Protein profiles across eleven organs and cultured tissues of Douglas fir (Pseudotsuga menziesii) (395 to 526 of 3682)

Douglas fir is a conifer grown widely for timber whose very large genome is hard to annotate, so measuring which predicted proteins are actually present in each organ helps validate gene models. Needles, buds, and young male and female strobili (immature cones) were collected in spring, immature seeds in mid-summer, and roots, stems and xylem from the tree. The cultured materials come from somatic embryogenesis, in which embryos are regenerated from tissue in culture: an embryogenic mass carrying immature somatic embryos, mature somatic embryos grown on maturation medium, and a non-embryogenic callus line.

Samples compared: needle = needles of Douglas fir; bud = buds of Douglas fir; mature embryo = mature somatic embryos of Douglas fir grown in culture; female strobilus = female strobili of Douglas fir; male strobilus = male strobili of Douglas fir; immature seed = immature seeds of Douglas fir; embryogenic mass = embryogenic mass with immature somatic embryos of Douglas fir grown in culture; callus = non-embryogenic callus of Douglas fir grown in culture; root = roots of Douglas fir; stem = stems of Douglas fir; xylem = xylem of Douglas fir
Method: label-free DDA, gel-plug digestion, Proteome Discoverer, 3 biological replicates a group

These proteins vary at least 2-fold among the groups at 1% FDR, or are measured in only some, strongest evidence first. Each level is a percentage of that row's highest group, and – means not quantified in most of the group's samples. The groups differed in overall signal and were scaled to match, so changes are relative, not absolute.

Id	Description	needle	bud	mature embryo	female strobilus	male strobilus	immature seed	embryogenic mass	callus	root	stem	xylem
PSME_00014881-RA	plasma membrane-associated cation-binding protein 1	24	3	–	3	17	16	29	100	46	8	29
PSME_00015864-RA	YTH domain-containing family protein 1 isoform X1	–	4	100	2	4	<1	77	17	1	4	–
PSME_00032993-RA	serine carboxypeptidase 24-like isoform X1	100	–	–	–	26	–	<1	–	–	43	2
PSME_00052836-RA	aspartic proteinase nepenthesin-1-like	13	3	2	–	5	4	100	3	<1	12	22
PSME_00052028-RA	phospholipase D alpha 1	20	23	100	49	13	87	56	13	23	45	1
PSME_00044127-RA	non-specific phospholipase C4 isoform X2	–	4	1	–	100	6	3	<1	<1	6	37
PSME_00054597-RA	early nodulin-like protein 1	100	3	2	–	2	–	<1	4	–	69	90
PSME_00026861-RA	pectinesterase-like	–	–	2	12	26	–	15	11	2	17	100
PSME_00036883-RA	photosystem I P700 apoprotein A1 (chloroplast)	100	4	–	10	2	–	–	–	<1	36	6
PSME_00047961-RA	cationic peroxidase 1-like	–	–	15	2	<1	100	3	20	–	–	2
PSME_00015956-RA	photosystem II stability/assembly factor HCF136, chloroplastic-like isoform X1	100	7	1	12	1	–	<1	–	–	15	2
PSME_00038438-RA	zeatin O-glucosyltransferase-like	16	3	1	1	7	3	<1	100	5	3	9
PSME_00035173-RA	protein TIC 62, chloroplastic	100	<1	<1	4	–	–	–	–	–	18	<1
PSME_00011437-RA	small heat shock protein, chloroplastic	1	–	12	<1	1	100	–	<1	8	7	84
PSME_00003897-RA	protein argonaute 10, partial	–	1	100	1	–	52	8	<1	–	–	1
PSME_00008314-RA	probable pectinesterase/pectinesterase inhibitor 51	–	4	<1	2	1	–	2	8	1	23	100
PSME_00013812-RA	DNA-directed RNA polymerase V subunit 1-like	–	–	100	–	–	15	–	<1	1	1	9
PSME_00024970-RA	calcium-dependent phosphotriesterase superfamily protein	2	15	1	14	7	10	–	8	4	42	100
PSME_00033065-RA	probable polygalacturonase At1g80170 isoform X2	<1	–	<1	<1	<1	–	–	–	–	100	–
PSME_00009433-RA	histone H2B	<1	44	100	38	2	–	4	2	1	<1	–
PSME_00014358-RA	beta-fructofuranosidase, insoluble isoenzyme CWINV1 isoform X1	2	–	1	–	5	–	100	79	2	<1	–
PSME_00025168-RA	upstream activation factor subunit UAF30-like	17	100	53	54	11	25	18	18	29	43	2
PSME_00006308-RA	nuclear cap-binding protein subunit 1	3	2	3	1	<1	100	7	2	<1	2	–
PSME_00005603-RA	Asparagine synthetase 3 isoform 3	36	21	100	2	7	54	68	16	10	13	27
PSME_00042465-RA	uninformative	43	6	2	5	6	–	2	2	2	37	100
PSME_00016824-RA	putative heterogeneous nuclear ribonucleoprotein A1-like 3	11	74	100	70	64	36	75	74	34	81	2
PSME_00004962-RA	anthocyanidin reductase	37	1	–	9	<1	–	–	–	1	29	100
PSME_00046089-RA	UDP-glycosyltransferase 73C3-like	14	–	–	–	1	–	3	14	5	10	100
PSME_00038015-RA	ankyrin repeat domain-containing protein 2	18	25	8	33	37	6	9	6	25	16	100
PSME_00055952-RA	chloroplast stem-loop binding protein of 41 kDa a, chloroplastic	100	<1	–	2	–	<1	–	–	<1	9	–
PSME_00014224-RA	probable carboxylesterase 15	67	13	14	4	7	3	3	3	4	71	100
PSME_00036140-RA	pheophorbide a oxygenase, chloroplastic	100	9	13	7	14	1	2	–	–	32	4
PSME_00015869-RA	thioredoxin-like protein	100	2	3	2	3	1	<1	<1	2	11	–
PSME_00006155-RA	probable Xaa-Pro aminopeptidase P	35	24	100	16	37	56	75	60	23	28	3
PSME_00017689-RA	pathogenesis-related protein 1-like protein	–	<1	100	<1	–	15	85	23	–	–	–
PSME_00013967-RA	aspartic proteinase-like protein 2 isoform X1	4	6	56	8	25	–	67	100	6	1	22
PSME_00038361-RA	methyl-CpG-binding domain-containing protein 11-like	39	100	89	54	37	7	39	51	97	47	2
PSME_00025101-RA	S-adenosylmethionine synthase 1	11	82	19	73	100	3	41	7	70	13	2
PSME_00001965-RA	Desiccation-related protein PCC13-62	<1	6	<1	5	100	2	2	<1	3	10	<1
PSME_00008017-RA	poly(rC)-binding protein 1 isoform X1	1	5	85	2	48	39	60	61	8	71	100
PSME_00027596-RA	chlorophyll a-b binding protein 8, chloroplastic	100	2	–	2	<1	–	–	–	–	7	–
PSME_00019283-RA	phosphoglucomutase, chloroplastic-like isoform X1	22	10	19	6	15	23	3	17	7	37	100
PSME_00008578-RA	aldose reductase	2	3	11	–	39	3	1	100	–	3	2
PSME_00035217-RA	cell division cycle protein 48 homolog	49	28	57	43	44	100	35	15	36	26	3
PSME_00022570-RA	4-coumarate--CoA ligase-like 1	–	–	1	2	100	4	5	7	3	–	–
PSME_00030736-RA	xyloglucan endotransglucosylase/hydrolase protein 9	16	<1	1	–	100	–	–	–	1	–	7
PSME_00031210-RA	protein EARLY RESPONSIVE TO DEHYDRATION 15-like	4	17	22	7	2	29	6	29	24	27	100
PSME_00042587-RA	2-alkenal reductase (NADP(+)-dependent)-like	52	19	5	27	92	40	<1	9	4	58	100
PSME_00012283-RA	O-acyltransferase WSD1-like isoform X2	100	2	–	–	50	<1	–	<1	–	19	2
PSME_00040985-RA	stress-related protein	–	6	9	4	100	2	4	4	<1	3	2
PSME_00005366-RA	gamma carbonic anhydrase 1, mitochondrial	9	5	42	3	10	100	11	17	11	10	10
PSME_00007963-RA	glycerate dehydrogenase isoform X1	100	2	3	5	4	6	6	17	4	15	2
PSME_00021393-RA		100	2	–	2	2	4	1	2	1	8	3
PSME_00011848-RA	probable low-specificity L-threonine aldolase 1 isoform X1	–	3	4	–	36	100	1	26	–	8	2
PSME_00035677-RA	aldehyde dehydrogenase family 2 member C4 isoform X2	100	–	–	–	–	–	1	44	18	15	16
PSME_00037903-RA	Carbonic anhydrase 2, CA2 isoform 1	100	<1	<1	<1	<1	<1	3	<1	<1	6	3
PSME_00055559-RA	3-oxo-Delta(4,5)-steroid 5-beta-reductase	33	6	1	2	60	24	6	100	5	6	4
PSME_00032758-RA	glutathione reductase, chloroplastic	100	12	6	17	7	4	7	15	3	26	24
PSME_00018410-RA	Flavonol synthase	–	44	–	45	<1	–	–	–	100	3	–
PSME_00014570-RA	protein HOTHEAD-like isoform X2	2	20	<1	100	1	95	1	5	1	<1	2
PSME_00032181-RA	superoxide dismutase	100	11	3	5	16	–	3	4	4	18	26
PSME_00005557-RA	cucumber peeling cupredoxin	4	17	13	20	18	5	12	35	18	36	100
PSME_00042744-RA	photosystem I reaction center subunit XI, chloroplastic	100	4	–	–	–	–	<1	<1	1	28	6
PSME_00035517-RA	coatomer subunit epsilon-1	100	<1	1	8	2	5	14	10	2	21	4
PSME_00012922-RA	probable NAD(P)H dehydrogenase (quinone) FQR1-like 1	53	27	3	19	100	47	16	22	74	31	81
PSME_00009823-RA	UDP-glycosyltransferase 74F2-like	3	2	100	3	3	<1	3	27	44	16	23
PSME_00046317-RA	Uncharacterized protein isoform 1	8	2	<1	100	2	42	10	61	11	24	16
PSME_00020361-RA	Neutral/alkaline non-lysosomal ceramidase isoform 2	5	7	15	6	10	19	15	26	10	24	100
PSME_00056717-RA	fasciclin-like arabinogalactan protein 8	–	20	24	25	20	2	16	55	27	18	100
PSME_00006693-RA	putative transferase CAF17 homolog, mitochondrial isoform X1	7	5	100	2	43	37	5	8	6	10	12
PSME_00033063-RA	tetrahydrocannabinolic acid synthase-like	–	1	4	2	3	4	10	27	3	100	5
PSME_00054409-RA	Eukaryotic aspartyl protease family protein, putative isoform 4, partial	–	5	–	–	9	3	–	1	2	26	100
PSME_00054279-RA	pathogenesis-related protein PR-4-like	7	2	3	2	3	2	12	100	3	30	5
PSME_00007485-RA	actin	<1	15	3	25	19	2	20	<1	100	8	2
PSME_00001927-RA	alanine aminotransferase 2	1	6	4	5	100	26	26	71	4	1	2
PSME_00042401-RA	phosphoglycerate kinase, chloroplastic	100	5	5	6	8	6	5	14	9	21	15
PSME_00048425-RA	peptidyl-prolyl cis-trans isomerase CYP28, chloroplastic isoform X1	100	8	<1	7	3	–	3	–	2	18	25
PSME_00049361-RA	peroxidase 12-like	100	–	<1	–	<1	–	–	–	–	16	2
PSME_00018465-RA	50S ribosomal protein L9, chloroplastic	100	15	1	17	4	–	–	–	–	19	–
ALDOA	Fructose-bisphosphate aldolase A	63	31	12	43	41	33	6	9	31	47	100
PSME_00021883-RA	probable aldo-keto reductase 4	100	24	15	20	5	5	6	28	17	14	9
PSME_00050168-RA	deoxyuridine 5'-triphosphate nucleotidohydrolase	–	100	25	38	7	<1	27	<1	9	4	–
PSME_00036723-RA	peroxidase 57-like	2	8	–	9	5	2	2	80	10	17	100
PSME_00013419-RA	dirigent protein 22-like	100	<1	6	–	5	27	–	<1	<1	12	–
PSME_00034007-RA	tetraspanin-3	2	2	3	1	2	2	2	13	8	21	100
PSME_00005380-RA	lysM domain-containing GPI-anchored protein 2-like	–	8	1	4	9	–	58	100	5	3	–
PSME_00014106-RA	chaperone protein ClpB3, chloroplastic isoform X2	100	4	5	4	5	7	2	6	3	13	5
PSME_00020416-RA	purple acid phosphatase 23	–	–	11	<1	–	–	28	100	12	–	–
PSME_00016643-RA	8-hydroxygeraniol dehydrogenase-like	38	26	7	32	79	43	3	62	43	54	100
PSME_00017692-RA	vacuolar-sorting receptor 6	20	–	39	–	10	100	57	22	25	3	–
PSME_00002639-RA	lactoylglutathione lyase	14	10	10	14	100	8	4	10	7	15	23
PSME_00024738-RA	cationic peroxidase 1-like	7	1	–	–	3	–	–	–	–	12	100
PSME_00007962-RA	glycerate dehydrogenase isoform X2	100	–	<1	2	2	2	3	7	<1	17	–
PSME_00033945-RA	aspartic proteinase nepenthesin-2	8	–	–	2	<1	9	<1	1	1	100	6
PSME_00000652-RA	alpha/beta fold hydrolase	11	18	28	32	34	100	7	3	23	14	3
PSME_00019923-RA	peroxidase 31	–	2	3	4	3	9	<1	3	4	5	100
PSME_00035833-RA	probable carboxylesterase 2	89	24	–	35	7	37	1	17	15	77	100
PSME_00044440-RA	endoglucanase 9	–	30	18	64	84	–	33	<1	100	7	–
PSME_00030979-RA	RNA-binding protein CP29B, chloroplastic	92	58	7	100	18	–	7	3	–	41	6
PSME_00040920-RA	histone H4-like	15	48	100	22	9	41	8	9	24	6	1
PSME_00002089-RA	heat shock protein 83-like	5	3	13	3	4	100	4	7	13	6	3
PSME_00005684-RA	vignain-like	<1	8	1	–	100	3	2	2	22	5	–
PSME_00012250-RA	1-Cys peroxiredoxin PER1	<1	2	100	<1	2	98	<1	–	<1	<1	<1
PSME_00004228-RA	ferredoxin-dependent glutamate synthase, chloroplastic isoform X1	100	3	2	7	3	4	4	8	3	16	2
PSME_00037374-RA	glucan endo-1,3-beta-glucosidase-like	100	<1	37	–	3	–	49	41	<1	4	–
PSME_00045450-RA	Ferredoxin-related	100	21	11	24	15	4	59	31	34	22	7
PSME_00005192-RA	ATP binding protein, putative	100	<1	3	–	14	2	2	–	3	5	–
PSME_00018352-RA	tubulin beta chain	13	38	4	55	41	3	5	11	42	30	100
PSME_00031053-RA	polyadenylate-binding protein RBP45 isoform X1	<1	1	100	–	36	13	84	25	10	63	8
PSME_00048222-RA	GDSL esterase/lipase At4g01130 isoform X1	–	<1	–	–	<1	–	<1	<1	100	<1	–
PSME_00048997-RA	flavonol synthase/flavanone 3-hydroxylase	–	2	–	100	<1	–	<1	–	–	<1	–
PSME_00044853-RA	1-aminocyclopropane-1-carboxylate oxidase 5	100	3	14	4	7	1	–	7	11	21	–
PSME_00009637-RA	glutathione S-transferase F10-like	<1	<1	13	–	1	100	1	3	6	–	2
PSME_00013533-RA	protoporphyrinogen oxidase, mitochondrial isoform X1	84	45	10	33	17	19	4	5	17	71	100
PSME_00035901-RA	glycine-rich cell wall structural protein-like	5	2	<1	7	2	1	–	1	<1	71	100
PSME_00016421-RA	L-ascorbate oxidase	3	41	14	7	1	<1	1	100	5	2	1
PSME_00034776-RA	protein SRG1-like	100	–	2	–	–	36	<1	–	–	–	–
PSME_00012675-RA	GDSL esterase/lipase At4g01130	–	<1	–	4	13	–	–	11	6	25	100
PSME_00040603-RA	short-chain dehydrogenase reductase 2a-like	90	<1	1	–	<1	<1	<1	1	<1	10	100
PSME_00028107-RA	UDP-glucose 6-dehydrogenase 4	66	28	16	56	100	4	59	12	54	31	5
PSME_00048317-RA	1-Cys peroxiredoxin PER1	<1	–	100	–	<1	27	<1	1	–	<1	2
PSME_00000497-RA	peptidyl-prolyl cis-trans isomerase CYP38, chloroplastic	100	–	<1	2	<1	–	<1	–	1	9	1
PSME_00041516-RA	GDSL esterase/lipase At4g01130 isoform X1	–	–	4	–	–	–	100	8	96	<1	–
PSME_00038947-RA	chalcone--flavonone isomerase isoform X1	12	64	18	100	13	8	10	2	46	10	38
PSME_00023785-RA	peptidyl-prolyl cis-trans isomerase CYP26-2, chloroplastic	100	4	–	13	–	–	<1	1	2	33	3
PSME_00005953-RA	serine hydroxymethyltransferase, mitochondrial	100	11	5	11	15	6	8	15	15	28	4
PSME_00030831-RA	peroxisomal (S)-2-hydroxy-acid oxidase GLO1-like	100	2	2	17	15	19	16	36	5	45	12
PSME_00046308-RA	protein HOTHEAD-like isoform X3	–	<1	2	–	100	–	<1	–	–	–	–
PSME_00055516-RA	Flavonoid 3'-hydroxylase isoform 2	10	75	11	100	4	3	–	–	63	4	12
PSME_00055738-RA	pathogenesis-related protein 5-like	100	15	15	<1	2	–	43	17	1	21	31
PSME_00030154-RA	(+)-neomenthol dehydrogenase-like isoform X1	84	16	15	43	19	3	5	5	9	72	100
PSME_00020902-RA	bark storage protein A	25	17	2	13	2	–	13	52	26	82	100